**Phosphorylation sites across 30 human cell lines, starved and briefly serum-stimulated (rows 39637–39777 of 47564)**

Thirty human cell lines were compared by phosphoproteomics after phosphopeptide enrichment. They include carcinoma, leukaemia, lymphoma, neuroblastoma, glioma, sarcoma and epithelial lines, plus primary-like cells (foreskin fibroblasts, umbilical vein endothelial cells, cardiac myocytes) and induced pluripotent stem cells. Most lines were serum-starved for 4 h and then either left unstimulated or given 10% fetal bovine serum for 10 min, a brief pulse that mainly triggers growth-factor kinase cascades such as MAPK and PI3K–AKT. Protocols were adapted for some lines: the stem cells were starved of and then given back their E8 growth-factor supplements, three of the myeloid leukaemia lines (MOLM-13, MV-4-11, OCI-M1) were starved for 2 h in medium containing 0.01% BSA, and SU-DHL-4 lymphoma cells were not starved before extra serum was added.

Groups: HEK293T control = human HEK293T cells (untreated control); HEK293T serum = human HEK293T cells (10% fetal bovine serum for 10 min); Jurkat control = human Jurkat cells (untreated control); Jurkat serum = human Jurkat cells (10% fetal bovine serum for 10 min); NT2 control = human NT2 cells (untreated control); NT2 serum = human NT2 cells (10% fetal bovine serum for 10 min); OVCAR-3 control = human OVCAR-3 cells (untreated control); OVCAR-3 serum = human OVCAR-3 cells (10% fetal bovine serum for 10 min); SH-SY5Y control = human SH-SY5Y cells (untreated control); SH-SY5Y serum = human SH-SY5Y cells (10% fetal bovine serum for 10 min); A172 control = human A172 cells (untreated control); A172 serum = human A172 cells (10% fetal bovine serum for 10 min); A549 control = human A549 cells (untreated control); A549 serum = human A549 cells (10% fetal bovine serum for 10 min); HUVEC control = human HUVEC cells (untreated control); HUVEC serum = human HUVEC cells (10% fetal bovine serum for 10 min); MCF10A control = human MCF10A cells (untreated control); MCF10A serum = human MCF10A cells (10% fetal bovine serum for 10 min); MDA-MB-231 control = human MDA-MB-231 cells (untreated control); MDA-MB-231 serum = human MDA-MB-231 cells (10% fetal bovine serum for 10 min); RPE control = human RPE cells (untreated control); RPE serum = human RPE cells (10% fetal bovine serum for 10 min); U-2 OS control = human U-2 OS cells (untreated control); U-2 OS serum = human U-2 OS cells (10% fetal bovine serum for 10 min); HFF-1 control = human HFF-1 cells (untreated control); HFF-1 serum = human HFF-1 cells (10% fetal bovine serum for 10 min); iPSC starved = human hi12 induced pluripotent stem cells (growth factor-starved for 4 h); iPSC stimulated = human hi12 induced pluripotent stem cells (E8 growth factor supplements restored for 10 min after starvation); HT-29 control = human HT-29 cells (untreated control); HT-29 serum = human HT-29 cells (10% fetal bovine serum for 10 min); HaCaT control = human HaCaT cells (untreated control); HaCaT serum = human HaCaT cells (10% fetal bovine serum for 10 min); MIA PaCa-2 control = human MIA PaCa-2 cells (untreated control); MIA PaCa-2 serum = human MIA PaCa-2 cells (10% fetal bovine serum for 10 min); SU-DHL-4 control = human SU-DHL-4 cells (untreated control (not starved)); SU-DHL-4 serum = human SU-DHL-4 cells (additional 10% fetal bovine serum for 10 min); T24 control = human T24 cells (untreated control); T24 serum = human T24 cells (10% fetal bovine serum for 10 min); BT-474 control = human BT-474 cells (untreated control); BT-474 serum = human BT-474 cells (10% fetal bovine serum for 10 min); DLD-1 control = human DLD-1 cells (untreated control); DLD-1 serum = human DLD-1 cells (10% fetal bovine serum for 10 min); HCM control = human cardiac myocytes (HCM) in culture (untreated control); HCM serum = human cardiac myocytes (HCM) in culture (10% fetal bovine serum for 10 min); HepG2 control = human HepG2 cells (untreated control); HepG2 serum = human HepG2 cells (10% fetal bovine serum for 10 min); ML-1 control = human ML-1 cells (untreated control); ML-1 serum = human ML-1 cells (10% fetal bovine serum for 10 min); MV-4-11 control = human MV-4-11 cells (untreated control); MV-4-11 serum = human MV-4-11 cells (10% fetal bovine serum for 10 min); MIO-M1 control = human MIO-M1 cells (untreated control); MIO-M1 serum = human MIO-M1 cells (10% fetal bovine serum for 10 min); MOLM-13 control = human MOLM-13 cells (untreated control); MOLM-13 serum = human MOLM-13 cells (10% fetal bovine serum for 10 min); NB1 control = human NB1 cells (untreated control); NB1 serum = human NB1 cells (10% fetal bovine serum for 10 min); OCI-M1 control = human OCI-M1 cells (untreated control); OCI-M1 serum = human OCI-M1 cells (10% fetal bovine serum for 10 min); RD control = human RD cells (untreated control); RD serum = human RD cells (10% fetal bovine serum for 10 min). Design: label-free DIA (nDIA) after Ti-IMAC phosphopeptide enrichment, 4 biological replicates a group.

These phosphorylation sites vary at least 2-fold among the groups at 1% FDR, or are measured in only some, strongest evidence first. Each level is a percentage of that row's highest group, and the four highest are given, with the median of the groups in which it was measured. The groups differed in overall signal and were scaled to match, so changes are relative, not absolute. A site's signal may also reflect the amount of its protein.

- GRB7 Y284 [Q14451]; BT-474 control (100), BT-474 serum (79), HepG2 serum (10), HepG2 control (5)
- FAM124A S325 [Q86V42]; iPSC starved (100), iPSC stimulated (84), SH-SY5Y serum (64), NT2 control (57), median of 8 (52)
- AFTPH Y716 [Q6ULP2]; OVCAR-3 serum (100), OVCAR-3 control (3)
- PTAFR T326 [P25105]; MCF10A serum (100), ML-1 serum (13), ML-1 control (5), MCF10A control (3)
- ZBTB47 T390 [Q9UFB7]; SH-SY5Y control (100), SH-SY5Y serum (79), OVCAR-3 control (8), OVCAR-3 serum (4)
- DAPK1 S738 [P53355]; RPE control (100), HUVEC control (41), A549 control (34), A549 serum (26), median of 10 (21)
- IFI16 T428 [Q16666]; NB1 serum (100), ML-1 serum (78), MIO-M1 serum (68), NB1 control (48), median of 8 (20)
- SARG T471 [Q9BW04]; HaCaT serum (100), HaCaT control (96), MCF10A control (87), MCF10A serum (83), median of 10 (51)
- MBLAC1 S65 [A4D2B0]; SU-DHL-4 serum (100), HUVEC control (55), SU-DHL-4 control (54), HUVEC serum (37), median of 16 (12)
- E2F2 S123 [Q14209]; U-2 OS serum (100), U-2 OS control (2)
- NHSL2 S890 [Q5HYW2]; HCM serum (100), HCM control (8)
- NVL S134 [O15381]; NT2 control (100), DLD-1 control (53), T24 serum (49), MCF10A serum (41), median of 10 (27)
- CBY2 S293 [Q8NA61]; MIA PaCa-2 serum (100), T24 serum (66), MIA PaCa-2 control (31), DLD-1 control (30), median of 6 (30)
- REPS2 S217 [Q8NFH8]; RD control (100), RD serum (88), ML-1 serum (42), ML-1 control (33), median of 6 (33)
- ECD S186 [O95905]; MOLM-13 control (100), MOLM-13 serum (58), MIO-M1 control (8), MIO-M1 serum (4)
- NHSL2 T341 [Q5HYW2]; ML-1 serum (100), ML-1 control (5)
- DYNC1LI1 S468 [Q9Y6G9]; SH-SY5Y control (100), DLD-1 control (100), iPSC starved (87), MDA-MB-231 control (61), median of 14 (39)
- HELLS S804 [Q9NRZ9]; OCI-M1 serum (100), OCI-M1 control (90), iPSC stimulated (87), MOLM-13 control (79), median of 14 (54)
- IQGAP2 T782 [Q13576]; HepG2 serum (100), HepG2 control (90), HT-29 control (10), HT-29 serum (10)
- MARK2 S633 [Q7KZI7]; BT-474 control (100), OVCAR-3 control (53), BT-474 serum (39), ML-1 control (34), median of 10 (22)
- NLRP3 S201 [Q96P20]; MOLM-13 control (100), MOLM-13 serum (81), MV-4-11 serum (12), MV-4-11 control (8)
- AKAP12 S1631 [Q02952]; NT2 control (100), NT2 serum (97), SH-SY5Y serum (25), SH-SY5Y control (3)
- ZNF644 S79 [Q9H582]; SH-SY5Y serum (100), MV-4-11 control (69), SU-DHL-4 control (50), RD control (44), median of 14 (30)
- SYT16 S203 [Q17RD7]; BT-474 serum (100), BT-474 control (84), SH-SY5Y serum (12), SH-SY5Y control (9)
- PAIP1 T65 [Q9H074]; MIO-M1 control (100), MIO-M1 serum (4)
- MDM4 T119 [O15151]; SU-DHL-4 serum (100), SU-DHL-4 control (33), NB1 control (24), NB1 serum (5), median of 6 (5)
- AGK S285 [Q53H12]; U-2 OS serum (100), U-2 OS control (68), MIA PaCa-2 control (65), MIA PaCa-2 serum (60), median of 10 (29)
- DOCK5 S1869 [Q9H7D0]; HaCaT control (100), HaCaT serum (83), T24 serum (35), MCF10A serum (34), median of 10 (14)
- COL14A1 S1728 [Q05707]; HCM control (100), HCM serum (97), MIO-M1 serum (26), ML-1 serum (17), median of 8 (12)
- BRCA1 S1266 [P38398]; SU-DHL-4 control (100), SU-DHL-4 serum (91), U-2 OS serum (19), U-2 OS control (16)
- TCIM S19 [Q9NR00]; HUVEC control (100), HUVEC serum (7)
- RBM17 S2 [Q96I25]; SU-DHL-4 serum (100), MIA PaCa-2 serum (85), MIA PaCa-2 control (84), Jurkat serum (54), median of 16 (33)
- FOSL2 S211 [P15408]; HCM serum (100), U-2 OS serum (99), U-2 OS control (67), MV-4-11 serum (46), median of 10 (43)
- TMEM163 S38 [Q8TC26]; NT2 serum (100), NT2 control (95), A172 control (34), A172 serum (3)
- DTL S446 [Q9NZJ0]; MV-4-11 serum (100), MV-4-11 control (4)
- EXOC5 S511 [O00471]; U-2 OS serum (100), U-2 OS control (2)
- NECTIN4 S444 [Q96NY8]; HaCaT control (100), HaCaT serum (75), BT-474 control (45), BT-474 serum (44), median of 6 (44)
- PEAK1 T783 [Q9H792]; HFF-1 serum (100), HFF-1 control (58), OVCAR-3 control (36), HUVEC serum (33), median of 20 (14)
- EIF4ENIF1 S301 [Q9NRA8]; U-2 OS serum (100), OVCAR-3 control (96), MOLM-13 serum (49), OVCAR-3 serum (42), median of 8 (34)
- RACGAP1 S590 [Q9H0H5]; Jurkat control (100), Jurkat serum (72), MIO-M1 serum (47), MDA-MB-231 control (25), median of 12 (18)
- IL4R S470 [P24394]; HUVEC serum (100), MCF10A serum (99), RD serum (86), RD control (67), median of 8 (31)
- FLG S3935 [P20930]; OVCAR-3 serum (100), OVCAR-3 control (74), HaCaT serum (15), HaCaT control (13)
- NUP43 S325 [Q8NFH3]; iPSC starved (100), iPSC stimulated (98), SH-SY5Y control (32), ML-1 control (16), median of 6 (16)
- TMCC2 S75 [O75069]; NT2 control (100), HCM control (87), NT2 serum (53), NB1 serum (52), median of 14 (41)
- FZD3 S573 [Q9NPG1]; HEK293T serum (100), NT2 control (81), A549 serum (71), A549 control (62), median of 12 (32)
- TUT7 T994 [Q5VYS8]; HepG2 serum (100), HepG2 control (68), OCI-M1 control (68), OCI-M1 serum (64), median of 30 (16)
- HEATR6 S402 [Q6AI08]; NB1 serum (100), NB1 control (83), OCI-M1 serum (72), MOLM-13 control (39), median of 8 (39)
- YAP1 S94 [P46937]; MIO-M1 serum (100), MIO-M1 control (33), T24 serum (26), BT-474 control (20), median of 8 (18)
- RGS12 T866 [O14924]; RD serum (100), RD control (89), BT-474 control (64), SH-SY5Y control (63), median of 12 (35)
- GEMIN2 Y52 [O14893]; OVCAR-3 serum (100), A549 serum (77), MDA-MB-231 serum (61), OVCAR-3 control (44), median of 12 (18)
- PTPN3 S381 [P26045]; MCF10A serum (100), MCF10A control (97), HT-29 serum (93), HaCaT control (64), median of 8 (37)
- ANKRD34A S323 [Q69YU3]; HEK293T serum (100), HEK293T control (4)
- IMMT T630 [Q16891]; SU-DHL-4 control (100), HaCaT serum (100), T24 serum (99), SU-DHL-4 serum (92), median of 22 (44)
- PPP1R9A S288 [Q9ULJ8]; ML-1 control (100), OVCAR-3 control (87), ML-1 serum (53), HT-29 serum (48), median of 8 (44)
- ANKHD1 S874 [Q8IWZ3]; HCM serum (100), OVCAR-3 control (60), MCF10A serum (58), HCM control (52), median of 8 (27)
- NYAP1 T382 [Q6ZVC0]; SH-SY5Y control (100), HUVEC control (72), HUVEC serum (38), SH-SY5Y serum (32), median of 8 (16)
- ZIC3 S220 [O60481]; iPSC stimulated (100), iPSC starved (90), NT2 control (22), NT2 serum (18)
- RUNX1 S195 [Q01196]; MOLM-13 serum (100), Jurkat serum (35), MV-4-11 serum (29), Jurkat control (27), median of 8 (17)
- USP42 S537 [Q9H9J4]; U-2 OS serum (100), U-2 OS control (4)
- HIVEP2 T2310 [P31629]; RD control (100), RD serum (93), MCF10A serum (88), HaCaT control (61), median of 10 (48)
- PCM1 S1320 [Q15154]; MOLM-13 control (100), MV-4-11 control (87), MV-4-11 serum (74), MOLM-13 serum (68), median of 6 (68)
- KDM3B S784 [Q7LBC6]; iPSC starved (100), iPSC stimulated (73), ML-1 serum (42), MOLM-13 serum (37), median of 10 (26)
- EIF3A S1149 [Q14152]; T24 serum (100), T24 control (57), OVCAR-3 control (13), OVCAR-3 serum (6)
- SOS1 T720 [Q07889]; OCI-M1 serum (100), OCI-M1 control (100), MOLM-13 control (11), MOLM-13 serum (10)
- TNKS1BP1 S942 [Q9C0C2]; HCM serum (100), HFF-1 serum (85), OVCAR-3 serum (45), BT-474 control (35), median of 12 (21)
- ABRAXAS2 S346 [Q15018]; MV-4-11 control (100), MV-4-11 serum (70), Jurkat control (25), Jurkat serum (24), median of 6 (24)
- SLX4IP S280 [Q5VYV7]; MV-4-11 serum (100), MV-4-11 control (84), Jurkat serum (59), Jurkat control (49), median of 10 (31)
- KLF4 S258 [O43474]; OVCAR-3 control (100), RD control (22), RD serum (13), OVCAR-3 serum (7), median of 8 (6)
- PRC1 Y560 [O43663]; MCF10A serum (100), MCF10A control (27), SU-DHL-4 control (13), SU-DHL-4 serum (8)
- TJP1 S277 [Q07157]; HUVEC serum (100), U-2 OS serum (83), HUVEC control (67), T24 serum (61), median of 20 (22)
- PAG1 T392 [Q9NWQ8]; SU-DHL-4 control (100), SU-DHL-4 serum (3)
- KRT5 S8 [P13647]; HaCaT control (100), HaCaT serum (64), MCF10A control (21), MCF10A serum (15)
- LARP1 T1091 [Q6PKG0]; iPSC stimulated (100), HEK293T serum (12), iPSC starved (9), HEK293T control (3)
- CNOT1 S1703 [A5YKK6]; DLD-1 control (100), DLD-1 serum (73), SU-DHL-4 serum (36), SU-DHL-4 control (21), median of 6 (21)
- JUP S433 [P14923]; HT-29 serum (100), HT-29 control (40), HaCaT control (32), MCF10A control (17), median of 6 (17)
- PIKFYVE T90 [Q9Y2I7]; MDA-MB-231 control (100), RD control (87), DLD-1 control (80), MDA-MB-231 serum (16), median of 6 (16)
- KIAA1614 S314 [Q5VZ46]; HFF-1 serum (100), HFF-1 control (42), A172 control (39), MIO-M1 control (23), median of 8 (16)
- HIRIP3 S502 [Q9BW71]; T24 serum (100), SH-SY5Y control (55), OCI-M1 serum (49), OVCAR-3 serum (48), median of 14 (19)
- CLASP1 S552 [Q7Z460]; SU-DHL-4 control (100), A549 serum (91), U-2 OS control (87), A549 control (84), median of 38 (39)
- MYO1B T419 [O43795]; A172 control (100), BT-474 control (71), BT-474 serum (62), A172 serum (52), median of 8 (44)
- FAM117B S412 [Q6P1L5]; Jurkat serum (100), Jurkat control (7)
- CENPT T11 [Q96BT3]; HaCaT control (100), T24 control (58), T24 serum (52), HEK293T control (52), median of 8 (37)
- PHACTR4 T246 [Q8IZ21]; DLD-1 serum (100), DLD-1 control (72), U-2 OS control (47), MIO-M1 control (46), median of 6 (46)
- PRR14L S2055 [Q5THK1]; NT2 control (100), NT2 serum (74), SH-SY5Y control (54), SH-SY5Y serum (49), median of 8 (42)
- CELSR1 S2982 [Q9NYQ6]; RPE serum (100), MCF10A serum (88), A549 serum (76), OVCAR-3 serum (40), median of 8 (35)
- SMAP2 S221 [Q8WU79]; Jurkat serum (100), ML-1 serum (40), MOLM-13 serum (34), ML-1 control (19), median of 10 (8)
- NSFL1C S192 [Q9UNZ2]; HepG2 control (100), HaCaT control (40), HCM control (36), HaCaT serum (27), median of 8 (10)
- SDCBP Y4 [O00560]; MCF10A serum (100), HUVEC control (42), MCF10A control (37), HCM control (32), median of 12 (20)
- ASH1L S1703 [Q9NR48]; SH-SY5Y control (100), HEK293T control (79), SH-SY5Y serum (59), T24 control (55), median of 8 (12)
- TAF1 S453 [P21675]; MOLM-13 control (100), MOLM-13 serum (70), OCI-M1 control (47), NT2 control (43), median of 14 (20)
- ADD3 S2 [Q9UEY8]; HFF-1 control (100), HFF-1 serum (5)
- NSFL1C S176 [Q9UNZ2]; ML-1 serum (100), OCI-M1 serum (67), U-2 OS serum (63), HCM serum (58), median of 16 (25)
- MGA S1996 [Q8IWI9]; MV-4-11 serum (100), iPSC stimulated (68), iPSC starved (61), MV-4-11 control (57), median of 10 (36)
- H1-3 T46 [P16402]; Jurkat control (100), MV-4-11 control (50), HaCaT control (47), Jurkat serum (41), median of 10 (33)
- EWSR1 S282 [Q01844]; MV-4-11 control (100), SU-DHL-4 serum (83), MV-4-11 serum (65), HaCaT serum (57), median of 8 (29)
- SYNE3 S776 [Q6ZMZ3]; RD serum (100), MV-4-11 control (99), HCM serum (88), MV-4-11 serum (77), median of 18 (36)
- NCAPG S844 [Q9BPX3]; OCI-M1 control (100), OCI-M1 serum (72), SU-DHL-4 serum (5), SU-DHL-4 control (4)
- PLK4 S401 [O00444]; RD control (100), RD serum (83), DLD-1 serum (58), DLD-1 control (53), median of 12 (34)
- ZIC3 S204 [O60481]; NT2 control (100), iPSC starved (83), iPSC stimulated (80), NT2 serum (75), median of 6 (75)
- GAK S1176 [O14976]; MCF10A serum (100), DLD-1 serum (100), MOLM-13 serum (70), MV-4-11 control (59), median of 14 (43)
- ATN1 Y734 [P54259]; MDA-MB-231 serum (100), OCI-M1 serum (96), SH-SY5Y serum (88), NT2 serum (79), median of 10 (31)
- SYNM S913 [O15061]; NB1 control (100), ML-1 control (72), ML-1 serum (68), NB1 serum (67), median of 8 (35)
- RRBP1 S978 [Q9P2E9]; SU-DHL-4 serum (100), T24 control (74), SU-DHL-4 control (39), T24 serum (3)
- IMMT S103 [Q16891]; MCF10A serum (100), MCF10A control (18), SU-DHL-4 serum (14), MIA PaCa-2 control (12), median of 8 (10)
- TUBB6 S172 [Q9BUF5]; OCI-M1 control (100), MOLM-13 serum (88), NB1 control (87), OCI-M1 serum (75), median of 14 (58)
- GOLPH3 S36 [Q9H4A6]; HaCaT control (100), HaCaT serum (82), SU-DHL-4 serum (55), SU-DHL-4 control (48), median of 6 (48)
- GPSM1 S445 [Q86YR5]; RD serum (100), T24 control (27), ML-1 control (15), T24 serum (12), median of 10 (9)
- ATP13A1 T535 [Q9HD20]; MV-4-11 control (100), OCI-M1 serum (70), MV-4-11 serum (58), OCI-M1 control (56), median of 6 (56)
- KRT5 S38 [P13647]; HaCaT serum (100), HaCaT control (92), MCF10A control (17), MCF10A serum (16)
- IGF2BP3 S518 [O00425]; HepG2 serum (100), HepG2 control (91), HUVEC control (81), iPSC stimulated (28), median of 6 (28)
- SIPA1L2 S290 [Q9P2F8]; ML-1 control (100), ML-1 serum (98), NT2 serum (14), NT2 control (10)
- SORBS3 Y78 [O60504]; HCM control (100), HepG2 serum (82), HepG2 control (57), ML-1 serum (42), median of 14 (23)
- SRRM4 S350 [A7MD48]; SH-SY5Y control (100), SH-SY5Y serum (62), NB1 control (37), NB1 serum (19)
- ZNF507 S166 [Q8TCN5]; SU-DHL-4 serum (100), SU-DHL-4 control (2)
- CHAMP1 S566 [Q96JM3]; NB1 serum (100), SH-SY5Y serum (73), T24 serum (14), SH-SY5Y control (10), median of 8 (9)
- TRPS1 Y1080 [Q9UHF7]; MIO-M1 serum (100), MIO-M1 control (3)
- CFAP97 S473 [Q9P2B7]; HFF-1 control (100), HFF-1 serum (5)
- RBMX S336 [P38159]; SU-DHL-4 serum (100), T24 serum (85), SU-DHL-4 control (43), NT2 control (40), median of 12 (21)
- TP53BP1 S1758 [Q12888]; NT2 serum (100), NT2 control (3)
- FHDC1 S949 [Q9C0D6]; OVCAR-3 control (100), OVCAR-3 serum (6)
- GPC1 T515 [P35052]; U-2 OS control (100), U-2 OS serum (39), HFF-1 serum (4), HFF-1 control (3)
- PEX13 S205 [Q92968]; OCI-M1 serum (100), OCI-M1 control (95), MOLM-13 serum (26), RD serum (20), median of 6 (20)
- AHNAK2 S797 [Q8IVF2]; A172 control (100), A172 serum (87), HUVEC control (76), HUVEC serum (4)
- HNRNPM T76 [P52272]; MOLM-13 serum (100), MOLM-13 control (76), OCI-M1 control (55), OCI-M1 serum (45), median of 10 (35)
- PNMA8A S368 [Q86V59]; RD serum (100), RD control (95), SH-SY5Y control (15), SH-SY5Y serum (7)
- LAS1L S528 [Q9Y4W2]; A549 serum (100), A549 control (68), iPSC stimulated (6), iPSC starved (4)
- TSC22D4 S215 [Q9Y3Q8]; MIO-M1 serum (100), MIO-M1 control (4)
- MASTL T514 [Q96GX5]; OCI-M1 serum (100), Jurkat control (93), OCI-M1 control (89), T24 serum (82), median of 16 (61)
- NACAD S1538 [O15069]; HaCaT serum (100), OVCAR-3 control (82), OVCAR-3 serum (67), HaCaT control (14)
- UBN2 S1092 [Q6ZU65]; NT2 control (100), NT2 serum (4)
- PURG S156 [Q9UJV8]; NB1 serum (100), NB1 control (88), HUVEC serum (15), Jurkat control (14), median of 14 (10)
- MAP1A S2126 [P78559]; HFF-1 control (100), RD serum (37), HCM control (32), HCM serum (31), median of 18 (17)
- GOLGA4 S89 [Q13439]; T24 serum (100), HEK293T control (86), SH-SY5Y control (81), OVCAR-3 control (75), median of 14 (35)
- RBM5 S18 [P52756]; MV-4-11 serum (100), BT-474 serum (99), HCM serum (90), BT-474 control (59), median of 10 (40)
- CAMSAP3 S362 [Q9P1Y5]; DLD-1 serum (100), DLD-1 control (75), MCF10A serum (67), HepG2 serum (55), median of 6 (55)
- VAV1 S396 [P15498]; MV-4-11 serum (100), MV-4-11 control (59), SU-DHL-4 control (49), MOLM-13 serum (42), median of 8 (34)
- BRF1 T616 [Q92994]; Jurkat serum (100), Jurkat control (5)
- UNC5D S455 [Q6UXZ4]; iPSC starved (100), iPSC stimulated (5)
- CACNA1H Y1932 [O95180]; NT2 serum (100), NT2 control (42), HEK293T control (18), HEK293T serum (5)
- DOCK7 S625 [Q96N67]; HaCaT control (100), HaCaT serum (6)
- RAB44 T475 [Q7Z6P3]; MOLM-13 serum (100), MOLM-13 control (96), MV-4-11 serum (11), MV-4-11 control (10)